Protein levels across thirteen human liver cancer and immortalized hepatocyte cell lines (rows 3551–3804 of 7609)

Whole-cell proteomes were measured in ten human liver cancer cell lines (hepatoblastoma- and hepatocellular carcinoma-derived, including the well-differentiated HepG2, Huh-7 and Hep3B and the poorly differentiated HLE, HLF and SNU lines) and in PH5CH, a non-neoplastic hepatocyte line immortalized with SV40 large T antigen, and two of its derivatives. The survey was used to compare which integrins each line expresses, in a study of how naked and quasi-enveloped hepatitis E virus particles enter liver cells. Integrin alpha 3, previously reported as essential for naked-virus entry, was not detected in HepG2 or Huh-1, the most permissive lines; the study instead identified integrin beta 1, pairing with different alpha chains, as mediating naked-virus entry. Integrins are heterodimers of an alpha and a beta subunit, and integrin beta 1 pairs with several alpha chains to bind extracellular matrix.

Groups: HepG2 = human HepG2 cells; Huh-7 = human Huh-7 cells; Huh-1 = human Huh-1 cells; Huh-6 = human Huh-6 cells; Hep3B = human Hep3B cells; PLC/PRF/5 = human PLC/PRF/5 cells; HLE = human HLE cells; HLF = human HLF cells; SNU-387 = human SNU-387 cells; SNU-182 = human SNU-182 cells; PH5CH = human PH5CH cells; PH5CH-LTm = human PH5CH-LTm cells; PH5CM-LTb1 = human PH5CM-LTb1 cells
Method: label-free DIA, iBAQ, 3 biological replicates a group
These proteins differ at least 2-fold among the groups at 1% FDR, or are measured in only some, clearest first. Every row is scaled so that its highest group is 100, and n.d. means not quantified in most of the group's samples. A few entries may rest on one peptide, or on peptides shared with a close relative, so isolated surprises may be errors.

gene name	name	HepG2	Huh-7	Huh-1	Huh-6	Hep3B	PLC/PRF/5	HLE	HLF	SNU-387	SNU-182	PH5CH	PH5CH-LTm	PH5CM-LTb1
ZFYVE21	Zinc finger FYVE domain-containing protein 21	52	n.d.	25	100	n.d.	70	51	68	6	78	32	n.d.	20
FHIP1B	FHF complex subunit HOOK-interacting protein 1B	69	85	93	96	100	79	95	100	49	98	43	18	12
FBXW8	F-box/WD repeat-containing protein 8	57	39	n.d.	32	64	11	55	100	37	63	20	16	4
C2	Complement C2	100	34	20	21	33	16	12	10	7	20	2	n.d.	n.d.
FER	Tyrosine-protein kinase Fer	100	11	n.d.	19	9	35	17	23	39	32	7	4	4
SORT1	Sortilin	100	25	9	30	60	37	12	31	12	63	36	17	29
MTFR1L	Mitochondrial fission regulator 1-like	86	33	26	81	21	5	47	50	52	100	23	11	10
YIPF5	Protein YIPF5	22	23	18	22	14	23	18	17	100	46	16	26	25
CEBPE	CCAAT/enhancer-binding protein epsilon	25	30	16	10	15	13	23	24	58	20	25	79	100
ABI1	Abl interactor 1	33	51	56	44	37	49	64	54	100	25	40	32	32
NOL3	Nucleolar protein 3	n.d.	9	54	3	6	3	12	9	100	4	36	14	68
FHIP2A	FHF complex subunit HOOK interacting protein 2A	16	37	58	48	19	52	42	63	100	89	70	77	94
POP5	Ribonuclease P/MRP protein subunit POP5	66	10	100	82	43	43	46	39	n.d.	6	46	n.d.	n.d.
KIF5C	Kinesin heavy chain isoform 5C	11	100	n.d.	10	n.d.	92	n.d.	n.d.	n.d.	53	n.d.	7	n.d.
MYO1C	Unconventional myosin-Ic	25	27	51	38	44	22	50	100	81	23	62	54	69
FBXO9	F-box only protein 9	52	55	74	17	100	51	33	34	5	5	31	4	n.d.
MRPL3	Large ribosomal subunit protein uL3m	100	35	67	78	34	61	40	44	27	43	33	32	32
COG5	Conserved oligomeric Golgi complex subunit 5	66	29	44	19	30	75	28	36	100	54	45	35	34
HSPA14	Heat shock 70 kDa protein 14	39	59	94	61	46	100	28	36	62	46	64	50	55
ITGB3	Integrin beta-3	n.d.	n.d.	3	n.d.	3	n.d.	23	21	100	42	12	3	5
RCE1	CAAX prenyl protease 2	31	76	38	49	62	28	30	8	100	47	29	46	51
KCTD1	BTB/POZ domain-containing protein KCTD1	66	77	95	65	98	92	28	19	97	100	57	37	n.d.
DHTKD1	2-oxoadipate dehydrogenase complex component E1	30	29	65	67	18	100	21	16	24	41	42	37	45
EPS8L1	Epidermal growth factor receptor kinase substrate 8-like protein 1	n.d.	n.d.	8	91	39	n.d.	n.d.	n.d.	n.d.	100	n.d.	n.d.	n.d.
NFKBIA	NF-kappa-B inhibitor alpha	95	49	99	14	100	40	55	56	88	45	56	47	49
MPPE1	Metallophosphoesterase 1	n.d.	64	41	73	n.d.	17	6	29	n.d.	100	n.d.	n.d.	n.d.
ERI3	ERI1 exoribonuclease 3	29	18	36	33	24	29	60	60	100	69	33	64	59
EGLN1	Egl nine homolog 1	38	77	46	19	100	55	48	63	19	20	18	29	23
PPFIA3	Liprin-alpha-3	26	13	23	6	n.d.	100	n.d.	n.d.	n.d.	14	3	n.d.	n.d.
CHAC2	Glutathione-specific gamma-glutamylcyclotransferase 2	31	45	72	63	53	58	100	93	11	36	69	44	64
TP53I11	Tumor protein p53-inducible protein 11	n.d.	n.d.	n.d.	n.d.	n.d.	10	n.d.	n.d.	100	84	5	15	n.d.
NBEAL1	Neurobeachin-like protein 1	55	95	35	19	65	100	26	48	32	22	24	28	4
WASH6P	WAS protein family homolog 6	66	84	89	82	14	n.d.	100	62	76	93	48	69	61
KCNMA1	Calcium-activated potassium channel subunit alpha-1	n.d.	n.d.	n.d.	n.d.	n.d.	n.d.	100	41	26	n.d.	9	27	28
BAD	Bcl2-associated agonist of cell death	21	21	23	36	39	61	66	66	76	67	100	48	43
VPS33B	Vacuolar protein sorting-associated protein 33B	89	99	76	100	67	98	41	41	61	58	45	21	24
SLC35A2	UDP-galactose translocator	28	80	39	37	23	100	31	23	91	41	45	39	40
NIT2	Omega-amidase NIT2	45	55	94	81	55	85	61	59	65	100	46	45	38
ZNF148	Zinc finger protein 148	26	63	49	24	53	28	44	37	59	43	79	82	100
MAP1S	Microtubule-associated protein 1S	44	45	25	41	45	47	55	51	69	100	75	66	73
PRTG	Protogenin	10	26	4	100	n.d.	n.d.	n.d.	n.d.	n.d.	n.d.	n.d.	n.d.	n.d.
ZNF724	Zinc finger protein 724	15	100	94	52	4	26	n.d.	6	n.d.	n.d.	31	54	n.d.
AARSD1	Alanyl-tRNA editing protein Aarsd1	35	86	67	62	100	65	65	72	36	46	41	47	49
SMCHD1	Structural maintenance of chromosomes flexible hinge domain-containing protein 1	43	49	37	27	26	45	36	48	50	100	37	39	41
STK17B	Serine/threonine-protein kinase 17B	n.d.	n.d.	n.d.	77	n.d.	32	21	41	56	100	10	16	5
C9orf50	Uncharacterized protein C9orf50	26	35	67	34	64	36	70	63	38	27	82	100	91
GLA	Alpha-galactosidase A	14	13	32	38	11	57	100	40	15	72	47	18	15
CZIB	CXXC motif containing zinc binding protein	46	40	23	50	50	44	69	63	100	83	51	61	46
POLB	DNA polymerase beta	83	82	54	60	99	100	22	46	18	34	45	28	27
SH3GL1	Endophilin-A2	34	76	42	40	82	31	53	48	100	26	41	48	46
OXSM	3-oxoacyl-[acyl-carrier-protein] synthase, mitochondrial	82	33	100	37	52	43	23	20	15	68	17	22	21
RAB2A	Ras-related protein Rab-2A	45	100	43	69	29	90	69	65	87	85	69	80	96
YARS2	Tyrosine--tRNA ligase, mitochondrial	86	54	49	81	55	88	59	54	23	100	52	46	59
SCARF2	Scavenger receptor class F member 2	19	10	10	19	13	n.d.	n.d.	24	52	100	14	17	21
TPST2	Protein-tyrosine sulfotransferase 2	12	n.d.	19	7	24	n.d.	n.d.	n.d.	100	n.d.	24	n.d.	n.d.
ERLEC1	Endoplasmic reticulum lectin 1	79	67	49	30	48	100	28	29	59	91	24	19	21
GASK1B	Golgi-associated kinase 1B	81	n.d.	n.d.	100	n.d.	n.d.	8	5	12	6	n.d.	n.d.	n.d.
KLHL9	Kelch-like protein 9	51	37	21	32	36	14	37	30	n.d.	100	28	27	34
MAN2B1	Lysosomal alpha-mannosidase	63	62	17	46	72	100	10	33	14	51	42	23	24
SARS1	Serine--tRNA ligase, cytoplasmic	64	31	76	83	69	51	75	64	100	65	52	58	54
PACSIN2	Protein kinase C and casein kinase substrate in neurons protein 2	66	61	41	100	69	46	30	29	63	35	41	43	38
CCNT2	Cyclin-T2	94	100	37	29	86	18	16	6	9	30	34	41	19
HABP4	Intracellular hyaluronan-binding protein 4	48	88	76	44	23	82	100	81	29	23	39	24	28
UBA1	Ubiquitin-like modifier-activating enzyme 1	38	71	100	37	36	68	57	49	97	49	45	58	52
SLC20A2	Sodium-dependent phosphate transporter 2	3	100	28	10	14	67	11	6	13	10	16	12	11
PABIR2	PABIR family member 2	6	6	7	100	9	2	22	12	27	16	19	10	17
FKRP	Ribitol 5-phosphate transferase FKRP	68	78	41	53	75	71	90	100	93	97	41	31	23
SAMD9L	Sterile alpha motif domain-containing protein 9-like	n.d.	3	n.d.	n.d.	n.d.	n.d.	n.d.	n.d.	100	n.d.	n.d.	n.d.	n.d.
GNB2	Guanine nucleotide-binding protein G(I)/G(S)/G(T) subunit beta-2	30	34	36	29	32	31	47	49	100	49	44	39	39
WDR91	WD repeat-containing protein 91	67	100	77	52	44	88	28	23	63	53	51	46	58
MRPS35	Small ribosomal subunit protein mS35	100	48	79	76	29	64	48	43	37	60	49	22	27
NATD1	Protein NATD1	n.d.	n.d.	n.d.	3	10	5	n.d.	6	n.d.	100	20	4	n.d.
COPB1	Coatomer subunit beta	67	66	66	73	63	100	58	61	71	63	40	38	39
WDR70	WD repeat-containing protein 70	54	79	59	55	57	31	37	40	66	100	60	61	62
CGGBP1	CGG triplet repeat-binding protein 1	39	55	37	38	45	26	47	40	82	28	62	100	94
TSPYL4	Testis-specific Y-encoded-like protein 4	35	22	14	16	11	35	100	83	21	41	25	33	3
RCL1	RNA 3'-terminal phosphate cyclase-like protein	98	33	44	80	42	31	73	70	34	62	64	82	100
CALB2	Calretinin	n.d.	n.d.	n.d.	n.d.	n.d.	10	n.d.	n.d.	100	n.d.	n.d.	n.d.	n.d.
METAP2	Methionine aminopeptidase 2	31	83	86	94	60	58	100	77	29	51	62	49	51
CD81	CD81 antigen	n.d.	12	21	39	14	12	20	22	100	45	21	44	36
TMOD2	Tropomodulin-2	n.d.	n.d.	n.d.	n.d.	n.d.	n.d.	35	28	100	6	n.d.	n.d.	n.d.
SCO1	Protein SCO1 homolog, mitochondrial	58	31	56	48	58	31	24	32	25	100	38	45	40
HMCES	Abasic site processing protein HMCES	48	61	76	96	42	63	72	94	37	24	100	73	84
DCAF11	DDB1- and CUL4-associated factor 11	100	34	46	19	26	24	9	20	35	28	16	21	26
NUDT5	ADP-sugar pyrophosphatase	50	43	100	57	54	73	32	34	61	30	45	36	49
PPP2R5E	Serine/threonine-protein phosphatase 2A 56 kDa regulatory subunit epsilon isoform	45	49	33	75	100	39	82	76	72	62	44	64	60
SLC5A3	Sodium/myo-inositol cotransporter	8	27	n.d.	4	7	18	36	100	n.d.	n.d.	56	37	64
SMG6	Telomerase-binding protein EST1A	65	47	92	77	18	33	73	81	44	16	86	91	100
ECPAS	Proteasome adapter and scaffold protein ECM29	52	42	61	76	35	57	40	44	100	45	44	48	41
RING1	E3 ubiquitin-protein ligase RING1	64	51	66	40	59	37	100	91	40	33	50	16	17
CYB5R3	NADH-cytochrome b5 reductase 3	100	48	35	53	84	46	35	42	81	51	40	30	31
NDRG1	Protein NDRG1	45	98	100	61	14	32	43	47	87	99	5	6	7
TRIM14	Tripartite motif-containing protein 14	35	40	40	100	n.d.	30	11	10	49	4	46	55	55
NSUN6	tRNA (cytosine(72)-C(5))-methyltransferase NSUN6	59	24	52	100	84	10	21	30	4	35	25	19	15
SLC25A44	Solute carrier family 25 member 44	33	60	59	n.d.	33	100	n.d.	13	n.d.	8	23	27	27
VPS28	Vacuolar protein sorting-associated protein 28 homolog	39	74	36	47	75	51	78	65	71	100	52	39	27
PDXDC1	Pyridoxal-dependent decarboxylase domain-containing protein 1	87	53	37	53	41	82	25	35	100	51	37	41	42
CYB5A	Cytochrome b5	72	59	23	100	94	14	39	15	46	21	71	48	57
CASTOR2	Cytosolic arginine sensor for mTORC1 subunit 2	40	70	39	76	94	100	17	30	38	78	45	n.d.	21
TTC9	Tetratricopeptide repeat protein 9A	n.d.	n.d.	8	31	12	8	n.d.	n.d.	n.d.	100	13	n.d.	n.d.
ASF1B	Histone chaperone ASF1B	46	100	87	57	59	56	46	44	41	18	57	95	93
ALDH9A1	4-trimethylaminobutyraldehyde dehydrogenase	33	38	80	45	37	86	42	56	100	32	43	51	50
PTCD1	Pentatricopeptide repeat-containing protein 1, mitochondrial	82	42	55	100	41	68	30	23	16	24	39	31	52
RIOK1	Serine/threonine-protein kinase RIO1	100	38	48	62	58	25	81	91	38	28	65	66	57
SMG9	Nonsense-mediated mRNA decay factor SMG9	30	44	37	30	47	46	100	90	48	43	54	51	44
NDUFA8	NADH dehydrogenase [ubiquinone] 1 alpha subcomplex subunit 8	100	66	55	36	60	58	51	38	57	66	41	29	21
HACL1	2-hydroxyacyl-CoA lyase 1	48	70	24	47	100	56	89	53	91	79	46	56	55
ANTXR1	Anthrax toxin receptor 1	13	11	n.d.	9	7	11	25	34	20	100	24	28	26
RHBDF1	Inactive rhomboid protein 1	5	20	11	11	1	15	32	18	100	27	33	n.d.	n.d.
MRTFA	Myocardin-related transcription factor A	35	10	16	48	64	20	33	38	44	20	57	63	100
GNB4	Guanine nucleotide-binding protein subunit beta-4	n.d.	38	n.d.	24	12	29	100	75	n.d.	31	19	11	9
UBQLN2	Ubiquilin-2	24	35	31	23	18	41	100	61	81	50	53	37	43
LILRA4	Leukocyte immunoglobulin-like receptor subfamily A member 4	11	63	n.d.	9	8	n.d.	n.d.	7	62	n.d.	27	27	100
ABHD12	Lysophosphatidylserine lipase ABHD12	34	56	31	100	42	32	43	48	53	42	45	26	25
PAPSS1	Bifunctional 3'-phosphoadenosine 5'-phosphosulfate synthase 1	100	42	30	58	38	47	29	39	31	59	49	39	42
LYAR	Cell growth-regulating nucleolar protein	88	86	67	79	75	100	85	84	19	42	67	58	49
TMEM222	Transmembrane protein 222	79	56	54	100	58	29	45	45	82	58	40	18	14
NBEAL2	Neurobeachin-like protein 2	57	25	82	81	51	100	12	9	6	8	19	14	4
THOC3	THO complex subunit 3	33	60	73	50	39	26	41	27	48	100	39	50	54
COX20	Cytochrome c oxidase assembly protein COX20, mitochondrial	62	50	67	82	39	100	89	86	38	31	37	46	36
PPP2R5C	Serine/threonine-protein phosphatase 2A 56 kDa regulatory subunit gamma isoform	41	37	27	36	54	59	68	67	100	65	39	48	47
IDUA	Alpha-L-iduronidase	5	19	n.d.	n.d.	12	100	n.d.	10	69	55	10	n.d.	n.d.
STAT2	Signal transducer and activator of transcription 2	38	35	41	34	46	55	43	54	100	83	26	22	28
LYSMD2	LysM and putative peptidoglycan-binding domain-containing protein 2	n.d.	n.d.	38	n.d.	n.d.	13	100	43	69	9	46	81	71
CPAP	Centrosomal P4.1-associated protein	24	50	100	50	31	2	95	46	34	29	55	20	28
CASKIN2	Caskin-2	32	71	40	21	100	59	73	76	73	32	86	67	81
PMPCA	Mitochondrial-processing peptidase subunit alpha	100	61	56	83	60	47	29	34	33	59	41	42	44
CDS2	Phosphatidate cytidylyltransferase 2	100	33	20	75	22	42	53	64	85	54	38	52	64
SRP14	Signal recognition particle 14 kDa protein	68	59	90	40	100	72	56	52	25	72	77	30	25
ACTMAP	Actin maturation protease	36	22	19	16	94	20	33	29	83	53	62	97	100
ATXN7L3B	Ataxin-7-like protein 3B	32	41	40	25	100	17	26	32	18	35	41	61	59
UNC45A	Protein unc-45 homolog A	59	43	81	53	66	100	63	72	55	33	73	72	81
AKIRIN2	Akirin-2	13	15	45	89	20	12	34	55	3	n.d.	100	83	18
ATG3	Ubiquitin-like-conjugating enzyme ATG3	28	56	42	37	49	43	54	48	100	58	72	86	97
PDPK1	3-phosphoinositide-dependent protein kinase 1	100	26	33	16	29	24	28	57	53	61	52	26	27
SEC61B	Protein transport protein Sec61 subunit beta	69	91	42	78	56	100	30	44	41	73	49	23	20
SIDT2	SID1 transmembrane family member 2	21	17	17	24	6	100	11	19	10	14	10	n.d.	n.d.
TACO1	Translational activator of cytochrome c oxidase 1	84	30	100	35	49	66	44	45	25	46	41	27	23
SIRT5	NAD-dependent protein deacylase sirtuin-5, mitochondrial	100	24	24	37	70	43	34	34	32	30	28	29	25
NAXE	NAD(P)H-hydrate epimerase	40	45	100	41	39	81	41	50	42	77	38	40	30
PDHB	Pyruvate dehydrogenase E1 component subunit beta, mitochondrial	60	52	46	55	30	52	44	33	34	100	28	30	31
TPMT	Thiopurine S-methyltransferase	74	29	54	31	55	100	34	35	38	48	38	33	31
DCP1A	mRNA-decapping enzyme 1A	88	96	90	100	66	66	48	24	26	71	50	34	37
TMEM126A	Transmembrane protein 126A	59	54	59	44	30	100	53	57	35	55	23	18	20
NHEJ1	Non-homologous end-joining factor 1	77	16	100	41	7	28	35	61	30	19	21	14	28
SPG7	Mitochondrial inner membrane m-AAA protease component paraplegin	100	40	57	47	25	34	21	21	11	48	20	19	20
ATP6V1H	V-type proton ATPase subunit H	90	77	29	75	38	84	56	52	54	55	81	96	100
MYBBP1A	Myb-binding protein 1A	57	41	100	63	42	39	39	50	31	30	59	67	74
VPS25	Vacuolar protein-sorting-associated protein 25	53	57	53	42	18	100	35	56	41	62	33	25	29
TSEN54	tRNA-splicing endonuclease subunit Sen54	86	78	95	66	100	86	93	88	24	85	45	34	39
COG3	Conserved oligomeric Golgi complex subunit 3	96	73	52	55	26	100	23	28	90	72	32	29	27
TWF1	Twinfilin-1	32	73	45	35	29	100	93	64	54	48	41	46	42
FRK	Tyrosine-protein kinase FRK	8	100	75	6	69	72	n.d.	n.d.	n.d.	n.d.	n.d.	11	7
EXOC2	Exocyst complex component 2	45	32	67	25	78	59	50	51	100	80	57	59	49
RAB27B	Ras-related protein Rab-27B	15	21	68	13	19	26	11	11	100	16	43	28	40
ABCF2	ATP-binding cassette sub-family F member 2	34	59	85	71	55	100	64	63	55	56	95	93	86
NCOA4	Nuclear receptor coactivator 4	100	60	44	61	45	12	38	40	33	23	31	24	36
DDOST	Dolichyl-diphosphooligosaccharide--protein glycosyltransferase 48 kDa subunit	91	81	50	86	66	100	43	46	92	66	37	36	34
TROAP	Tastin	8	53	30	96	81	14	58	27	5	n.d.	100	n.d.	n.d.
MGAT4A	Alpha-1,3-mannosyl-glycoprotein 4-beta-N-acetylglucosaminyltransferase A	100	35	n.d.	17	59	35	n.d.	n.d.	n.d.	n.d.	n.d.	n.d.	n.d.
SMAP1	Stromal membrane-associated protein 1	35	71	62	56	49	100	66	65	60	50	32	30	34
CARHSP1	Calcium-regulated heat-stable protein 1	100	65	26	28	83	33	42	72	56	44	62	63	66
ACP2	Lysosomal acid phosphatase	43	51	30	23	100	95	24	38	20	38	31	20	15
CLK3	Dual specificity protein kinase CLK3	48	72	84	100	43	84	35	37	13	48	46	12	17
POFUT1	GDP-fucose protein O-fucosyltransferase 1	66	55	42	61	64	70	78	100	54	85	35	24	25
DDRGK1	DDRGK domain-containing protein 1	77	72	59	44	53	99	54	59	100	57	35	39	34
PROM1	Prominin-1	20	100	n.d.	34	82	15	n.d.	n.d.	4	19	n.d.	n.d.	n.d.
SUPV3L1	ATP-dependent RNA helicase SUPV3L1, mitochondrial	53	28	100	48	44	48	60	47	24	50	51	53	61
NOL10	Nucleolar protein 10	100	37	100	45	38	77	82	81	39	85	47	49	57
MAD2L1BP	MAD2L1-binding protein	45	23	7	38	79	12	5	14	36	9	57	65	100
AP2A1	AP-2 complex subunit alpha-1	46	44	50	33	46	63	53	62	100	93	56	59	57
PCDH9	Protocadherin-9	16	16	38	45	100	46	64	53	26	51	28	n.d.	6
RRP12	RRP12-like protein	78	34	81	66	35	62	100	81	36	48	62	79	75
OTUD6B	Deubiquitinase OTUD6B	24	20	77	47	47	57	32	38	20	100	63	55	51
RAB41	Ras-related protein Rab-41	67	43	50	51	26	64	38	37	100	47	23	9	19
SLC30A10	Calcium/manganese antiporter SLC30A10	18	100	n.d.	n.d.	74	7	n.d.	n.d.	n.d.	n.d.	n.d.	n.d.	n.d.
BCAR1	Breast cancer anti-estrogen resistance protein 1	24	44	42	20	73	14	29	98	58	40	100	99	86
FBXO38	F-box only protein 38	78	51	20	49	34	8	48	41	100	52	56	55	47
CDKAL1	Threonylcarbamoyladenosine tRNA methylthiotransferase	61	32	42	38	73	56	67	55	54	26	82	100	81
PUSL1	tRNA pseudouridine synthase-like 1	47	45	20	100	74	44	66	79	4	34	13	32	41
TMEM33	Transmembrane protein 33	36	23	52	38	100	33	36	52	34	52	40	48	48
CCDC117	Coiled-coil domain-containing protein 117	67	82	18	62	100	21	23	25	26	13	80	99	98
COG6	Conserved oligomeric Golgi complex subunit 6	72	46	45	29	29	77	35	38	100	66	45	43	48
STT3B	Dolichyl-diphosphooligosaccharide--protein glycosyltransferase subunit STT3B	69	74	39	74	53	70	36	33	100	59	30	33	32
UBAP2	Ubiquitin-associated protein 2	36	46	48	72	53	100	36	36	41	40	54	67	94
FBXO42	F-box only protein 42	11	8	n.d.	34	n.d.	9	100	90	41	35	42	83	51
HIGD1A	HIG1 domain family member 1A, mitochondrial	88	90	86	100	40	63	46	19	15	56	23	32	39
APC	Adenomatous polyposis coli protein	33	40	87	7	71	58	74	100	24	21	57	71	67
TBCB	Tubulin-folding cofactor B	29	41	49	33	51	62	100	89	72	47	58	87	59
RHOF	Rho-related GTP-binding protein RhoF	11	6	36	n.d.	13	100	10	n.d.	n.d.	4	3	2	9
RMDN3	Regulator of microtubule dynamics protein 3	53	39	100	35	38	45	35	25	77	46	50	62	66
LCMT2	tRNA wybutosine-synthesizing protein 4	32	40	38	36	100	70	74	69	10	72	81	48	37
AP3D1	AP-3 complex subunit delta-1	77	83	90	47	66	81	60	81	100	62	41	23	30
CDK5RAP1	Mitochondrial tRNA methylthiotransferase CDK5RAP1	100	58	75	84	39	49	72	57	6	39	47	28	29
RIC1	Guanine nucleotide exchange factor subunit RIC1	31	21	n.d.	15	19	13	23	17	35	100	51	6	17
OPA3	Optic atrophy 3 protein	62	36	39	23	50	100	44	41	47	52	21	29	17
ESPN	Espin	100	43	51	76	51	66	31	54	16	26	24	19	8
CCAR2	Cell cycle and apoptosis regulator protein 2	75	80	29	38	82	56	100	65	57	30	61	86	89
PRKAA2	5'-AMP-activated protein kinase catalytic subunit alpha-2	37	44	49	100	37	70	46	64	36	62	34	20	18
SSH1	Protein phosphatase Slingshot homolog 1	16	31	11	16	17	65	53	57	93	100	56	60	23
NXF1	Nuclear RNA export factor 1	64	57	58	52	68	47	51	45	34	37	75	89	100
ARHGEF1	Rho guanine nucleotide exchange factor 1	41	42	54	28	100	44	51	60	73	68	40	51	45
LAMA4	Laminin subunit alpha-4	31	34	13	21	20	28	18	20	100	93	28	n.d.	28
ATP5MK	ATP synthase F(0) complex subunit k, mitochondrial	100	54	77	68	45	85	20	49	22	52	29	20	19
MRPL19	Large ribosomal subunit protein bL19m	100	33	67	59	42	52	44	43	36	48	38	34	37
PITHD1	PITH domain-containing protein 1	46	34	40	99	59	62	62	63	97	100	47	34	42
ZNRF2	E3 ubiquitin-protein ligase ZNRF2	17	43	29	13	49	24	34	25	100	23	37	46	47
GPR107	Protein GPR107	67	87	43	100	49	62	11	22	34	47	44	71	67
IDH3A	Isocitrate dehydrogenase [NAD] subunit alpha, mitochondrial	61	69	86	47	28	89	50	37	100	90	57	49	56
PAK1IP1	p21-activated protein kinase-interacting protein 1	75	25	87	42	56	100	78	75	35	42	44	42	42
HYCC1	Hyccin	16	18	11	21	24	22	11	14	100	46	40	41	27
FAM83B	Protein FAM83B	n.d.	n.d.	n.d.	59	63	n.d.	n.d.	8	n.d.	100	n.d.	n.d.	13
SUV39H1	Histone-lysine N-methyltransferase SUV39H1	n.d.	45	48	17	12	3	100	84	11	17	58	34	47
HSD17B10	3-hydroxyacyl-CoA dehydrogenase type-2	55	81	88	55	32	98	59	52	100	76	59	71	77
GCAT	2-amino-3-ketobutyrate coenzyme A ligase, mitochondrial	40	83	83	91	20	n.d.	26	100	17	37	21	8	2
RABL6	Rab-like protein 6	78	82	100	60	75	81	29	39	57	63	55	44	42
SLX9	Ribosome biogenesis protein SLX9 homolog	69	35	54	60	42	38	47	56	22	43	66	66	100
CIAO3	Cytosolic iron-sulfur assembly component 3	44	24	55	28	15	37	100	85	92	n.d.	91	97	83
MT-ND1	NADH-ubiquinone oxidoreductase chain 1	100	42	50	26	41	63	34	41	12	40	28	n.d.	n.d.
POLR3C	DNA-directed RNA polymerase III subunit RPC3	62	35	100	41	51	38	86	78	28	57	56	73	70
ATP6V1B1	V-type proton ATPase subunit B, kidney isoform	75	100	26	39	46	72	80	48	73	36	74	98	95
RNASEH2B	Ribonuclease H2 subunit B	42	64	48	74	20	66	100	66	78	63	61	78	65
TENM2	Teneurin-2	2	<1	4	3	n.d.	1	17	9	n.d.	100	5	n.d.	n.d.
BPNT2	Golgi-resident adenosine 3',5'-bisphosphate 3'-phosphatase	55	85	38	83	40	50	25	19	69	87	69	71	100
RAB34	Ras-related protein Rab-34	n.d.	37	n.d.	47	100	51	47	85	99	53	85	68	86
RANGAP1	Ran GTPase-activating protein 1	41	54	45	72	100	52	68	69	42	45	77	86	90
NCKIPSD	NCK-interacting protein with SH3 domain	73	70	100	100	63	34	36	54	33	31	42	21	20
ATXN3	Ataxin-3	26	18	21	35	23	49	56	38	100	49	53	75	63
RHOA	Transforming protein RhoA	32	51	48	43	32	52	62	55	100	51	45	50	43
GTF2F1	General transcription factor IIF subunit 1	78	77	49	59	51	35	73	71	100	75	95	100	93
GDI2	Rab GDP dissociation inhibitor beta	73	67	75	100	50	99	64	69	99	56	48	41	46
SEC14L2	SEC14-like protein 2	78	n.d.	55	10	n.d.	36	52	100	53	9	78	46	48
EEF2	Elongation factor 2	57	95	81	48	100	72	57	58	55	39	50	53	58
PDCD5	Programmed cell death protein 5	28	65	52	21	46	45	98	71	67	78	71	100	77
STRAP	Serine-threonine kinase receptor-associated protein	52	75	40	94	73	100	99	99	67	64	75	69	71
RAB24	Ras-related protein Rab-24	46	49	77	78	24	69	98	89	48	100	58	46	45
WDR45	WD repeat domain phosphoinositide-interacting protein 4	15	30	46	16	22	100	23	40	32	50	23	17	22
B3GLCT	Beta-1,3-glucosyltransferase	47	34	27	6	33	31	26	26	100	53	45	n.d.	3
NIPBL	Nipped-B-like protein	37	85	41	48	60	62	23	24	56	100	63	62	55
STAG1	Cohesin subunit SA-1	78	61	75	28	71	44	44	48	76	27	100	97	77
CGREF1	Cell growth regulator with EF hand domain protein 1	26	n.d.	100	n.d.	5	n.d.	n.d.	n.d.	65	n.d.	n.d.	n.d.	n.d.
LRR1	Leucine-rich repeat protein 1	37	39	46	47	8	5	38	34	20	7	64	74	100
PRKCI	Protein kinase C iota type	31	47	56	51	65	100	51	52	22	80	55	35	38
DDX10	Probable ATP-dependent RNA helicase DDX10	71	52	100	87	44	86	94	79	28	90	49	49	43
DCPS	m7GpppX diphosphatase	46	34	47	32	23	100	61	36	43	42	26	27	30
KIAA1191	Putative monooxygenase p33MONOX	55	43	19	10	16	27	79	70	28	100	84	16	18
PICALM	Phosphatidylinositol-binding clathrin assembly protein	34	43	45	35	34	40	60	60	100	51	31	37	38
MT-ND3	NADH-ubiquinone oxidoreductase chain 3	100	45	55	39	37	47	55	63	47	56	29	n.d.	n.d.
XPNPEP1	Xaa-Pro aminopeptidase 1	30	39	50	77	29	100	50	40	67	69	43	40	43
THUMPD3	tRNA (guanine(6)-N(2))-methyltransferase THUMP3	29	65	74	83	100	54	70	56	68	78	50	44	42
BTF3L4	Transcription factor BTF3 homolog 4	66	46	31	75	50	26	81	79	53	100	41	43	52
ZZEF1	Zinc finger ZZ-type and EF-hand domain-containing protein 1	36	68	100	35	59	64	32	67	51	13	78	55	49
DCAF5	DDB1- and CUL4-associated factor 5	97	78	n.d.	55	39	n.d.	35	13	21	100	49	37	43
MND1	Meiotic nuclear division protein 1 homolog	14	13	9	19	7	10	100	72	4	26	60	30	36